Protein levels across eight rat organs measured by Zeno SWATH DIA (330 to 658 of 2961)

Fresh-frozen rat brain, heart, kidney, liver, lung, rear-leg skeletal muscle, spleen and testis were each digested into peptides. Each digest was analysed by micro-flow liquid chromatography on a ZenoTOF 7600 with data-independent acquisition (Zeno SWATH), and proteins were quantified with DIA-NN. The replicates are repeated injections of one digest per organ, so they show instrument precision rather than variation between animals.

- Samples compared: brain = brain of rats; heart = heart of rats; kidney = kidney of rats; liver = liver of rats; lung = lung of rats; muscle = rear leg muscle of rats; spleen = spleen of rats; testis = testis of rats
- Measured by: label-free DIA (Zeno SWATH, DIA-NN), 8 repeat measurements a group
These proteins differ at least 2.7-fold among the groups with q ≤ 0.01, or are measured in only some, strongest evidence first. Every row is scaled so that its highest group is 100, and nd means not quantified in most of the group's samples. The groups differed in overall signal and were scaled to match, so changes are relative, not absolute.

gene_name,protein,brain,heart,kidney,liver,lung,muscle,spleen,testis
Ndufa11,NADH dehydrogenase [ubiquinone] 1 alpha subcomplex subunit 11,28,100,22,9,3,46,nd,6
Pdk2,"[Pyruvate dehydrogenase (acetyl-transferring)] kinase isozyme 2, mitochondrial",39,100,34,13,6,44,nd,3
Rtn3,Reticulon-3,100,10,10,7,16,5,3,7
Cox6c2,Cytochrome c oxidase subunit 6C-2,22,100,17,14,3,43,4,9
Arpc5,Actin-related protein 2/3 complex subunit 5,28,7,25,15,46,3,100,8
Cox7a2,"Cytochrome c oxidase subunit 7A2, mitochondrial",37,100,31,16,5,49,3,16
Opcml,Opioid-binding protein/cell adhesion molecule,100,nd,nd,nd,<1,nd,2,nd
Ndrg3,Protein NDRG3,100,nd,16,3,7,11,10,13
Cotl1,Coactosin-like protein,18,4,48,6,25,3,100,5
Pdhb,"Pyruvate dehydrogenase E1 component subunit beta, mitochondrial",31,100,26,9,4,49,3,13
Kyat1,Kynurenine--oxoglutarate transaminase 1,8,9,100,24,3,9,6,8
Mme,Neprilysin,<1,nd,100,nd,14,nd,nd,2
Hadhb,"Trifunctional enzyme subunit beta, mitochondrial",6,100,17,25,6,38,3,17
Sh3gl2,Endophilin-A1,100,nd,1,nd,1,nd,2,1
Scp2,Sterol carrier protein 2,7,10,16,100,9,3,7,6
Cav1,Caveolin-1,4,67,3,nd,100,38,6,8
Ywhah,14-3-3 protein eta,100,15,7,3,16,8,12,11
Tpm4,Tropomyosin alpha-4 chain,4,19,24,9,66,11,100,3
Phgdh,D-3-phosphoglycerate dehydrogenase,58,nd,91,52,2,nd,20,100
Etfa,"Electron transfer flavoprotein subunit alpha, mitochondrial",4,100,33,54,5,37,5,3
Prkar2b,cAMP-dependent protein kinase type II-beta regulatory subunit,100,nd,2,nd,15,nd,4,5
Pacsin1,Protein kinase C and casein kinase substrate in neurons protein 1,100,nd,2,nd,nd,nd,6,nd
Cox5b,"Cytochrome c oxidase subunit 5B, mitochondrial",24,100,27,21,3,51,6,10
Bhmt,Betaine--homocysteine S-methyltransferase 1,<1,nd,1,100,<1,1,nd,<1
Pcp4,Calmodulin regulator protein PCP4,100,nd,<1,nd,nd,nd,nd,nd
Aqp4,Aquaporin-4,100,nd,<1,nd,nd,nd,nd,nd
Atp6v1c1,V-type proton ATPase subunit C 1,100,4,39,3,5,4,6,10
Fdps,Farnesyl pyrophosphate synthase,9,3,4,100,8,9,3,16
Pdia4,Protein disulfide-isomerase A4,3,5,10,100,17,4,18,31
Myh3,Myosin-3,nd,100,nd,<1,<1,8,nd,nd
Clybl,"Citramalyl-CoA lyase, mitochondrial",11,100,54,36,nd,24,2,9
Ctsc,Dipeptidyl peptidase 1,nd,10,19,100,26,5,39,3
Cps1,"Carbamoyl-phosphate synthase [ammonia], mitochondrial",<1,<1,<1,100,<1,1,<1,1
Arrb1,Beta-arrestin-1,76,15,24,11,100,nd,28,3
Gyg1,Glycogenin-1,9,43,5,8,25,100,9,3
Pgk1,Phosphoglycerate kinase 1,21,30,16,14,5,100,8,3
Dpp4,Dipeptidyl peptidase 4,nd,3,100,18,32,nd,6,nd
Tmod1,Tropomodulin-1,11,100,nd,nd,6,53,3,7
Drap1,Dr1-associated corepressor,10,6,7,3,15,nd,30,100
Xpnpep2,Xaa-Pro aminopeptidase 2,nd,nd,82,2,100,nd,nd,nd
Cox4i1,"Cytochrome c oxidase subunit 4 isoform 1, mitochondrial",24,100,26,16,3,44,5,10
Hsd17b4,Peroxisomal multifunctional enzyme type 2,7,9,70,100,12,3,8,24
Ampd1,AMP deaminase 1,1,nd,<1,nd,1,100,<1,nd
Tmsb10,Thymosin beta-10,nd,7,nd,13,nd,nd,100,<1
Atp5me,"ATP synthase F(0) complex subunit e, mitochondrial",32,100,26,21,5,43,3,10
Cnrip1,CB1 cannabinoid receptor-interacting protein 1,100,73,10,10,7,35,3,14
Gucy1b1,Guanylate cyclase soluble subunit beta-1,43,12,12,8,100,nd,14,3
Hp,Haptoglobin,3,88,25,100,48,21,63,37
Oat,"Ornithine aminotransferase, mitochondrial",14,10,100,19,6,5,3,6
Slmap,Sarcolemmal membrane-associated protein,7,100,5,3,9,28,7,27
Pdxp,Chronophin,100,13,5,3,6,8,8,10
Gpx1,Glutathione peroxidase 1,5,90,74,100,24,18,41,3
Atp5pb,"ATP synthase peripheral stalk subunit b, mitochondrial",34,100,35,25,6,62,3,8
Dlat,"Dihydrolipoyllysine-residue acetyltransferase component of pyruvate dehydrogenase complex, mitochondrial",38,100,28,11,4,48,3,12
Fn1,Fibronectin,3,59,46,51,100,29,71,19
Hras,GTPase HRas,100,28,21,16,14,16,5,3
Cpt1b,"Carnitine O-palmitoyltransferase 1, muscle isoform",3,100,13,20,4,64,nd,12
Clic1,Chloride intracellular channel protein 1,3,15,100,5,51,9,66,6
Pccb,"Propionyl-CoA carboxylase beta chain, mitochondrial",9,100,63,54,5,18,3,4
Fh,"Fumarate hydratase, mitochondrial",17,100,39,37,3,55,6,3
Ttr,Transthyretin,3,100,25,37,33,28,17,22
Ugt1a1,UDP-glucuronosyltransferase 1A1,nd,nd,39,100,3,nd,6,12
Atp5f1d,"ATP synthase F(1) complex subunit delta, mitochondrial",21,100,25,21,4,38,4,5
Hspb6,Heat shock protein beta-6,nd,71,nd,nd,<1,100,<1,<1
Amph,Amphiphysin,100,nd,1,nd,2,nd,nd,5
Cald1,Non-muscle caldesmon,4,12,27,30,40,6,100,21
Atp5mk,"ATP synthase F(0) complex subunit k, mitochondrial",27,100,37,20,5,55,4,7
Slc3a2,Amino acid transporter heavy chain SLC3A2,100,5,85,4,13,6,14,77
Mcfd2,Multiple coagulation factor deficiency protein 2 homolog,3,12,14,100,13,nd,14,16
Rap2b,Ras-related protein Rap-2b,100,nd,5,4,17,nd,15,10
Galm,Galactose mutarotase,6,4,100,37,8,7,4,4
Sdha,"Succinate dehydrogenase [ubiquinone] flavoprotein subunit, mitochondrial",20,100,39,21,4,51,4,6
Lxn,Latexin,99,9,8,nd,100,8,31,4
Gnb1,Guanine nucleotide-binding protein G(I)/G(S)/G(T) subunit beta-1,100,8,10,4,20,4,11,7
Sdhd,"Succinate dehydrogenase [ubiquinone] cytochrome b small subunit, mitochondrial",30,100,34,16,6,61,4,10
Scly,Selenocysteine lyase,4,nd,100,94,13,nd,13,4
Gc,Vitamin D-binding protein,4,100,39,45,57,40,19,42
Sdhb,"Succinate dehydrogenase [ubiquinone] iron-sulfur subunit, mitochondrial",21,100,35,19,4,48,4,6
Sccpdh,Saccharopine dehydrogenase-like oxidoreductase,27,20,18,30,6,10,4,100
Hmgcl,"Hydroxymethylglutaryl-CoA lyase, mitochondrial",4,21,49,100,4,8,6,6
Gdi1,Rab GDP dissociation inhibitor alpha,100,7,8,7,16,4,4,7
Cd59,CD59 glycoprotein,54,41,23,4,100,40,23,74
Uqcrq,Cytochrome b-c1 complex subunit 8,26,100,22,13,4,60,4,8
Ahsg,Alpha-2-HS-glycoprotein,4,100,28,36,51,24,27,39
Gsta2,Glutathione S-transferase alpha-2,nd,nd,8,100,<1,nd,nd,nd
Aldh5a1,"Succinate-semialdehyde dehydrogenase, mitochondrial",100,77,5,60,nd,22,nd,4
Akap2,A-kinase anchor protein 2,7,19,49,6,100,5,7,4
Nefm,Neurofilament medium polypeptide,44,100,32,nd,3,64,3,24
Atp5mg,"ATP synthase F(0) complex subunit g, mitochondrial",46,100,38,25,7,61,4,11
Eci2,Enoyl-CoA delta isomerase 2,7,100,37,78,8,21,4,10
Capn1,Calpain-1 catalytic subunit,4,21,33,7,38,100,45,9
Bckdhb,"2-oxoisovalerate dehydrogenase subunit beta, mitochondrial",10,88,85,100,6,26,5,4
Dab2,Disabled homolog 2,<1,6,100,3,8,3,9,4
Nexn,Nexilin,9,100,4,nd,31,67,6,4
Gamt,Guanidinoacetate N-methyltransferase,13,nd,27,100,4,20,5,44
Mdh2,"Malate dehydrogenase, mitochondrial",25,100,19,22,4,57,5,4
Cyb5r1,NADH-cytochrome b5 reductase 1,31,13,9,5,9,100,4,24
Pls3,Plastin-3,19,15,31,62,100,6,18,4
Maoa,Amine oxidase [flavin-containing] A,39,100,9,45,15,10,4,8
Hao2,2-Hydroxyacid oxidase 2,nd,<1,100,3,nd,<1,nd,5
Ckmt1,"Creatine kinase U-type, mitochondrial",100,8,15,nd,<1,nd,nd,nd
Mvp,Major vault protein,4,25,55,24,52,21,100,16
Nrdc,Nardilysin,6,7,4,4,6,5,6,100
Lactb2,Endoribonuclease LACTB2,5,14,100,45,5,12,4,7
Cisd1,CDGSH iron-sulfur domain-containing protein 1,32,100,57,32,4,52,4,25
Mcpt1,Mast cell protease 1,nd,100,nd,5,84,73,4,11
Baiap2,BAR/IMD domain-containing adapter protein 2,100,nd,9,4,4,nd,4,10
Map1,T-kininogen 1,4,100,20,28,51,27,15,36
Me1,NADP-dependent malic enzyme,26,15,20,42,4,27,4,100
Myh11,Myosin-11,7,15,19,4,100,19,34,69
Acta1,"Actin, alpha skeletal muscle",7,64,6,5,8,100,14,4
Slc25a18,Mitochondrial glutamate carrier 2,100,23,5,42,4,nd,4,12
Echs1,"Enoyl-CoA hydratase, mitochondrial",7,100,44,63,7,24,4,4
Pcca,"Propionyl-CoA carboxylase alpha chain, mitochondrial",8,100,47,41,4,18,4,4
Serpina3k,Serine protease inhibitor A3K,4,100,19,29,66,41,14,48
S100a6,Protein S100-A6,nd,9,8,nd,100,5,13,4
Dnajc3,DnaJ homolog subfamily C member 3,4,7,14,100,11,9,12,30
P4hb,Protein disulfide-isomerase,4,11,14,100,14,10,16,10
Myh10,Myosin-10,52,8,20,4,100,11,8,14
Akr1e2,"1,5-anhydro-D-fructose reductase",19,4,100,85,17,7,13,45
Scpep1,Retinoid-inducible serine carboxypeptidase,4,6,100,21,15,7,33,8
Cs,"Citrate synthase, mitochondrial",41,100,13,6,5,48,4,11
Capn2,Calpain-2 catalytic subunit,28,19,16,8,100,30,18,4
Rbp4,Retinol-binding protein 4,nd,23,100,56,16,8,4,13
Slc25a3,Solute carrier family 25 member 3,47,100,28,10,7,55,4,9
Atp6v1e1,V-type proton ATPase subunit E 1,100,5,71,7,7,4,11,6
Fga,Fibrinogen alpha chain,4,100,22,43,56,18,59,23
Fetub,Fetuin-B,4,100,30,36,64,44,16,46
Slc12a5,Solute carrier family 12 member 5,100,nd,1,nd,1,nd,2,1
Atp5po,"ATP synthase peripheral stalk subunit OSCP, mitochondrial",28,100,35,26,4,64,4,7
Aak1,AP2-associated protein kinase 1,100,22,10,4,7,nd,16,6
Akr1c9,3-alpha-hydroxysteroid dehydrogenase,nd,2,<1,100,7,2,nd,1
Acadsb,"Short/branched chain specific acyl-CoA dehydrogenase, mitochondrial",4,28,45,100,7,11,nd,6
Hadha,"Trifunctional enzyme subunit alpha, mitochondrial",6,100,19,31,5,39,4,16
Prkaa2,5'-AMP-activated protein kinase catalytic subunit alpha-2,13,44,18,32,4,100,5,nd
Acox1,Peroxisomal acyl-coenzyme A oxidase 1,4,8,67,100,5,6,nd,6
Ldha,L-lactate dehydrogenase A chain,12,24,4,21,6,100,6,4
Cpq,Carboxypeptidase Q,4,13,100,37,14,7,16,7
As3mt,Arsenite methyltransferase,5,13,20,100,6,12,9,4
Slc25a1,"Tricarboxylate transport protein, mitochondrial",31,nd,59,100,24,nd,4,40
Serpinh1,Serpin H1,4,41,31,10,100,52,25,19
Plp1,Myelin proteolipid protein,100,nd,nd,nd,nd,nd,nd,<1
Thnsl2,Threonine synthase-like 2,3,5,100,16,3,6,nd,11
Gsr,Glutathione reductase,16,10,100,63,14,9,19,4
Jpt1,Jupiter microtubule associated homolog 1,23,17,5,4,11,nd,59,100
Dhtkd1,2-oxoadipate dehydrogenase complex component E1,6,nd,96,100,4,nd,nd,11
Hrg,Histidine-rich glycoprotein,4,100,20,36,60,37,11,49
Dld,"Dihydrolipoyl dehydrogenase, mitochondrial",27,100,35,34,4,41,5,10
Tmem109,Voltage-gated monoatomic cation channel TMEM109,7,22,7,6,62,100,11,4
Myl11,Myosin regulatory light chain 11,nd,39,nd,<1,<1,100,nd,nd
Necap1,Adaptin ear-binding coat-associated protein 1,100,5,7,9,7,nd,4,9
Coq6,"Ubiquinone biosynthesis monooxygenase COQ6, mitochondrial",20,100,19,28,5,89,4,21
Septin8,Septin-8,100,21,7,4,16,9,15,6
H1-4,Histone H1.4,4,16,13,14,22,9,100,5
Fgb,Fibrinogen beta chain,4,100,20,29,69,22,41,27
P20759,Ig gamma-1 chain C region,4,100,19,21,45,45,18,39
Synpo,Synaptopodin,100,74,27,4,12,54,15,nd
Arl3,ADP-ribosylation factor-like protein 3,24,7,14,4,8,7,6,100
Igh-1a,Ig gamma-2B chain C region,4,100,20,33,51,44,49,41
Vdac1,Non-selective voltage-gated ion channel VDAC1,61,98,58,26,7,100,5,4
Marcks,Myristoylated alanine-rich C-kinase substrate,100,10,11,4,96,6,60,16
Mgst1,Microsomal glutathione S-transferase 1,nd,nd,4,100,4,<1,<1,9
Atp5f1c,"ATP synthase F(1) complex subunit gamma, mitochondrial",28,100,34,27,5,61,4,8
Nid1,Nidogen-1,5,100,34,6,66,38,5,11
Atp6v1b2,"V-type proton ATPase subunit B, brain isoform",100,6,56,6,7,5,10,7
Eno3,Beta-enolase,11,10,11,2,1,100,3,3
Atp5f1a,"ATP synthase F(1) complex subunit alpha, mitochondrial",25,100,29,26,5,52,5,6
Acat1,"Acetyl-CoA acetyltransferase, mitochondrial",13,100,47,44,6,35,6,5
Bckdha,"2-oxoisovalerate dehydrogenase subunit alpha, mitochondrial",8,77,78,100,5,21,6,5
Ppp1cc,Serine/threonine-protein phosphatase PP1-gamma catalytic subunit,58,nd,13,5,15,7,14,100
Gnmt,Glycine N-methyltransferase,nd,nd,4,100,<1,nd,nd,nd
Pon1,Serum paraoxonase/arylesterase 1,nd,7,2,100,8,3,1,3
Pbld,Phenazine biosynthesis-like domain-containing protein,2,nd,83,100,3,nd,2,nd
Idh3g,"Isocitrate dehydrogenase [NAD] subunit gamma 1, mitochondrial",48,100,35,7,5,100,6,7
Hsp90aa1,Heat shock protein HSP 90-alpha,35,6,14,16,14,5,14,100
Igg-2a,Ig gamma-2A chain C region,5,100,19,21,62,48,15,50
Retsat,"All-trans-retinol 13,14-reductase",5,12,29,100,7,10,nd,32
Crp,C-reactive protein,5,100,16,22,66,25,13,47
Mt-co2,Cytochrome c oxidase subunit 2,27,100,28,16,5,48,5,13
Apoa2,Apolipoprotein A-II,5,100,27,47,37,15,20,21
Msn,Moesin,5,16,51,7,100,6,37,5
Cdh2,Cadherin-2,28,100,10,29,nd,nd,5,5
Sh3glb2,Endophilin-B2,100,11,4,5,7,nd,6,4
Alad,Delta-aminolevulinic acid dehydratase,5,12,36,100,16,8,19,16
Hk2,Hexokinase-2,6,100,5,nd,10,94,12,61
Atp1b2,Sodium/potassium-transporting ATPase subunit beta-2,100,nd,nd,nd,nd,20,<1,nd
Ca1,Carbonic anhydrase 1,5,50,8,10,47,11,100,7
Dlst,"Dihydrolipoyllysine-residue succinyltransferase component of 2-oxoglutarate dehydrogenase complex, mitochondrial",25,100,42,27,5,36,5,5
Serpina3l,Serine protease inhibitor A3L,5,100,20,25,68,49,15,52
Bsg,Basigin,44,100,58,55,5,33,9,25
Hpx,Hemopexin,5,100,24,21,71,55,14,59
Suclg1,"Succinate--CoA ligase [ADP/GDP-forming] subunit alpha, mitochondrial",20,100,35,34,5,42,6,16
Gbp2,Guanylate-binding protein 2,nd,13,11,10,60,5,100,8
Cfap36,Cilia- and flagella-associated protein 36,4,3,2,2,3,nd,2,100
Myl4,Myosin light chain 4,nd,100,nd,nd,nd,30,nd,<1
Sod2,"Superoxide dismutase [Mn], mitochondrial",28,100,35,28,8,38,5,9
Sfxn1,Sideroflexin-1,52,nd,100,53,5,nd,10,7
Gpt,Alanine aminotransferase 1,19,17,nd,83,15,100,nd,5
Idh1,Isocitrate dehydrogenase [NADP] cytoplasmic,7,10,53,100,8,5,5,10
Kng1,Kininogen-1,5,100,25,31,55,34,18,48
Txnrd2,"Thioredoxin reductase 2, mitochondrial",26,100,45,43,5,40,5,9
Ogdh,2-oxoglutarate dehydrogenase complex component E1,21,100,36,8,8,61,5,6
Dhcr7,7-dehydrocholesterol reductase,13,nd,15,100,6,nd,5,21
Gnaq,Guanine nucleotide-binding protein G(q) subunit alpha,100,6,13,6,40,5,6,7
Oplah,5-oxoprolinase,5,9,100,29,6,16,16,5
Hpd,4-hydroxyphenylpyruvate dioxygenase,nd,nd,22,100,<1,1,nd,nd
Iah1,Isoamyl acetate-hydrolyzing esterase 1 homolog,10,6,100,28,15,5,28,22
Gfm1,"Elongation factor G, mitochondrial",20,100,53,26,5,43,9,10
Ces1d,Carboxylesterase 1D,14,4,<1,100,37,3,nd,53
Apoa1,Apolipoprotein A-I,5,100,18,34,47,24,22,25
Hpcal1,Hippocalcin-like protein 1,92,14,30,5,100,9,41,30
Itga1,Integrin alpha-1,5,18,38,21,100,10,55,6
Cmbl,Carboxymethylenebutenolidase homolog,18,70,100,83,5,61,nd,9
Auh,"Methylglutaconyl-CoA hydratase, mitochondrial",100,64,49,66,10,24,6,5
Gk,Glycerol kinase,14,12,66,100,5,nd,nd,72
Cd44,CD44 antigen,9,10,2,nd,32,5,100,nd
Idh3B,"Isocitrate dehydrogenase [NAD] subunit beta, mitochondrial",79,89,36,8,6,100,5,10
Ywhaz,14-3-3 protein zeta/delta,100,8,21,8,28,5,26,37
Add1,Alpha-adducin,100,17,43,5,29,6,27,9
Fahd2a,"Oxaloacetate tautomerase Fahd2a, mitochondrial",53,42,100,63,8,19,5,14
Plg,Plasminogen,5,100,26,62,69,34,24,51
Hagh,"Hydroxyacylglutathione hydrolase, mitochondrial",19,13,54,100,5,12,7,85
Fasn,Fatty acid synthase,61,5,20,86,100,23,15,91
Ahcy,Adenosylhomocysteinase,10,5,32,100,16,13,20,14
Rbp1,Retinol-binding protein 1,5,7,81,81,100,nd,15,53
Ptbp1,Polypyrimidine tract-binding protein 1,5,15,63,52,72,6,100,54
Tomm34,Mitochondrial import receptor subunit TOM34,27,12,8,5,8,14,22,100
Anxa4,Annexin A4,9,11,33,10,100,18,16,5
Atp5mf,"ATP synthase F(0) complex subunit f, mitochondrial",38,100,38,20,8,73,5,10
Atp6v1f,V-type proton ATPase subunit F,100,8,52,5,6,6,9,11
Plec,Plectin,21,37,5,7,28,100,6,6
Afm,Afamin,5,100,20,30,66,35,16,53
Atp5f1b,"ATP synthase F(1) complex catalytic subunit beta, mitochondrial",29,100,33,26,5,60,6,7
Prkcd,Protein kinase C delta type,100,23,17,5,34,15,42,7
Prorp,Mitochondrial ribonuclease P catalytic subunit,3,74,23,6,100,93,30,60
Gsn,Gelsolin,28,31,39,5,100,34,53,16
Hopx,Homeodomain-only protein,8,5,3,nd,100,nd,11,3
Tkt,Transketolase,29,6,58,100,28,5,39,15
Sparc,SPARC,5,30,10,6,100,20,27,19
Dmd,Dystrophin,19,100,8,5,18,68,7,6
Hspa1a/Hspa1b,Heat shock 70 kDa protein 1A,5,22,24,6,42,100,11,25
Tpmt,Thiopurine S-methyltransferase,6,9,100,26,5,10,8,6
Cp,Ceruloplasmin,5,85,51,31,100,29,62,57
Septin11,Septin-11,100,12,16,10,48,7,25,5
Myh9,Myosin-9,5,16,40,33,77,9,100,6
Ncdn,Neurochondrin,100,nd,<1,nd,1,nd,nd,1
Tmem126a,Transmembrane protein 126A,19,100,39,44,5,72,6,16
Immt,MICOS complex subunit Mic60,24,100,32,19,5,47,6,16
Apcs,Serum amyloid P-component,nd,12,5,100,8,nd,5,6
Aldob,Fructose-bisphosphate aldolase B,nd,<1,81,100,<1,<1,nd,nd
Asns,Asparagine synthetase [glutamine-hydrolyzing],15,nd,4,24,10,nd,13,100
Herc4,Probable E3 ubiquitin-protein ligase HERC4,3,2,2,4,3,100,4,8
Manf,Mesencephalic astrocyte-derived neurotrophic factor,7,13,12,100,11,5,17,54
Cntn1,Contactin-1,100,nd,nd,nd,<1,2,nd,nd
Fgg,Fibrinogen gamma chain,5,100,25,37,67,24,35,29
Cd48,CD48 antigen,6,31,12,5,100,nd,55,8
Abcb6,ATP-binding cassette sub-family B member 6,nd,nd,2,nd,2,100,nd,2
Cdc42ep1,Cdc42 effector protein 1,31,36,20,13,100,nd,38,5
Gnb2,Guanine nucleotide-binding protein G(I)/G(S)/G(T) subunit beta-2,100,9,16,6,30,7,13,10
Ctsl,Procathepsin L,13,24,100,25,6,12,15,13
Tubb2a,Tubulin beta-2A chain,100,10,12,10,13,6,17,10
Tgfb1i1,Transforming growth factor beta-1-induced transcript 1 protein,5,25,10,3,100,nd,50,9
Fdx1,"Adrenodoxin, mitochondrial",6,76,39,100,29,23,11,56
Tuba3a,Tubulin alpha-3 chain,100,nd,nd,nd,15,nd,3,38
Idh3a,"Isocitrate dehydrogenase [NAD] subunit alpha, mitochondrial",65,100,30,7,6,98,6,11
Tppp3,Tubulin polymerization-promoting protein family member 3,13,20,nd,nd,100,43,1,1
Pcyt2,Ethanolamine-phosphate cytidylyltransferase,25,45,18,100,6,24,6,17
Slc25a20,Mitochondrial carnitine/acylcarnitine carrier protein,17,100,29,79,12,60,6,49
A1i3,Alpha-1-inhibitor 3,6,100,20,33,54,27,16,33
Mpi,Mannose-6-phosphate isomerase,34,34,27,6,11,65,10,100
Aldh16a1,Aldehyde dehydrogenase family 16 member A1,6,25,80,55,33,21,100,16
Timm8a,Mitochondrial import inner membrane translocase subunit Tim8 A,28,100,42,74,6,30,7,15
Timm9,Mitochondrial import inner membrane translocase subunit Tim9,51,100,46,41,6,35,13,17
Akr7a2,Aflatoxin B1 aldehyde reductase member 2,9,10,100,46,6,11,7,17
Efhd2,EF-hand domain-containing protein D2,100,10,9,10,41,6,66,15
Mapk1,Mitogen-activated protein kinase 1,100,12,13,6,20,20,17,21
Carnmt1,Carnosine N-methyltransferase,nd,4,nd,nd,nd,100,2,1
Tmem38a,Trimeric intracellular cation channel type A,3,20,nd,nd,nd,100,nd,nd
Aldh2,"Aldehyde dehydrogenase, mitochondrial",6,44,41,100,21,11,11,32
Mug1,Murinoglobulin-1,6,100,21,35,54,28,14,33
Hspa9,"Stress-70 protein, mitochondrial",22,100,55,71,6,31,14,19
Dlg1,Disks large homolog 1,100,22,36,18,31,9,13,4
Map2,Microtubule-associated protein 2,100,nd,1,nd,<1,nd,<1,2
Mecr,"Enoyl-[acyl-carrier-protein] reductase, mitochondrial",25,82,51,100,6,35,12,15
Lpp,Lipoma-preferred partner homolog,6,31,42,17,100,13,55,30
Pld3,5'-3' exonuclease PLD3,100,nd,8,9,13,nd,49,6
Anxa5,Annexin A5,15,39,23,6,100,13,15,20
Prdx4,Peroxiredoxin-4,6,9,7,100,14,9,19,52
Sptan1,"Spectrin alpha chain, non-erythrocytic 1",100,29,34,11,47,6,9,8
Slc25a11,Mitochondrial 2-oxoglutarate/malate carrier protein,99,100,50,18,13,85,6,9
Vcl,Vinculin,6,85,25,16,100,25,62,22
Mpst,3-mercaptopyruvate sulfurtransferase,13,50,100,94,17,67,15,6
Nmes1,Normal mucosa of esophagus-specific gene 1 protein,nd,nd,nd,nd,3,nd,12,100
Arpc1b,Actin-related protein 2/3 complex subunit 1B,4,15,21,15,37,24,100,7
Vwf,von Willebrand factor,2,11,2,2,100,nd,34,2
Serpina3n,Serine protease inhibitor A3N,6,100,31,43,62,43,17,59
Tufm,"Elongation factor Tu, mitochondrial",25,100,43,23,6,42,9,16
Ces1c,Carboxylesterase 1C,6,100,21,43,71,46,13,58
Atp5f1e,"ATP synthase F(1) complex subunit epsilon, mitochondrial",30,100,29,22,7,54,6,8
C9,Complement component C9,5,100,39,41,91,36,26,63
Sptbn2,"Spectrin beta chain, non-erythrocytic 2",100,22,13,10,42,6,8,9
Hibch,"3-hydroxyisobutyryl-CoA hydrolase, mitochondrial",26,100,37,80,11,37,6,16
B2m,Beta-2-microglobulin,6,31,52,54,72,17,100,28
Clic4,Chloride intracellular channel protein 4,21,36,100,18,65,16,15,6
Itgb1,Integrin beta-1,6,37,37,13,100,13,42,6
Ap2a2,AP-2 complex subunit alpha-2,100,6,27,14,25,7,13,10
Ybx1,Y-box-binding protein 1,6,24,17,30,16,53,27,100
Trim28,Transcription intermediary factor 1-beta,12,8,14,10,17,6,36,100
Coq3,"Ubiquinone biosynthesis O-methyltransferase, mitochondrial",6,100,11,20,nd,42,nd,9
P01836,"Ig kappa chain C region, A allele",6,66,23,24,100,41,65,54
Lrpap1,Alpha-2-macroglobulin receptor-associated protein,12,7,100,34,8,6,16,20
C3,Complement C3,6,100,25,39,72,32,17,56
Clasp2,CLIP-associating protein 2,100,16,9,6,17,19,19,22
Nit1,Deaminated glutathione amidase,15,6,100,47,15,8,10,22
Pspc1,Paraspeckle component 1,32,nd,14,6,12,nd,24,100
Mccc2,"Methylcrotonoyl-CoA carboxylase beta chain, mitochondrial",8,100,90,43,7,21,6,9
Wipf1,WAS/WASL-interacting protein family member 1,nd,6,5,4,15,nd,100,nd
Gmfg,Glia maturation factor gamma,nd,nd,6,11,30,nd,100,16
Alb,Albumin,6,100,26,33,61,38,21,41
Rmdn1,Regulator of microtubule dynamics protein 1,9,100,74,27,6,63,nd,10
Ddx39a,ATP-dependent RNA helicase DDX39A,nd,9,6,6,9,nd,29,100
Gstt2,Glutathione S-transferase theta-2,8,10,58,100,22,6,7,18
Gpi,Glucose-6-phosphate isomerase,31,20,15,7,7,100,6,8
Timm13,Mitochondrial import inner membrane translocase subunit Tim13,34,100,52,81,6,32,15,22
Armt1,Damage-control phosphatase ARMT1,13,14,2,nd,3,14,9,100
Nid2,Nidogen-2,12,46,100,6,72,31,18,18
Kcnab2,Voltage-gated potassium channel subunit beta-2,100,nd,nd,nd,3,nd,14,2
Parva,Alpha-parvin,6,19,33,13,100,15,20,9
Ugt2b17,UDP-glucuronosyltransferase 2B17,nd,nd,2,100,<1,nd,nd,nd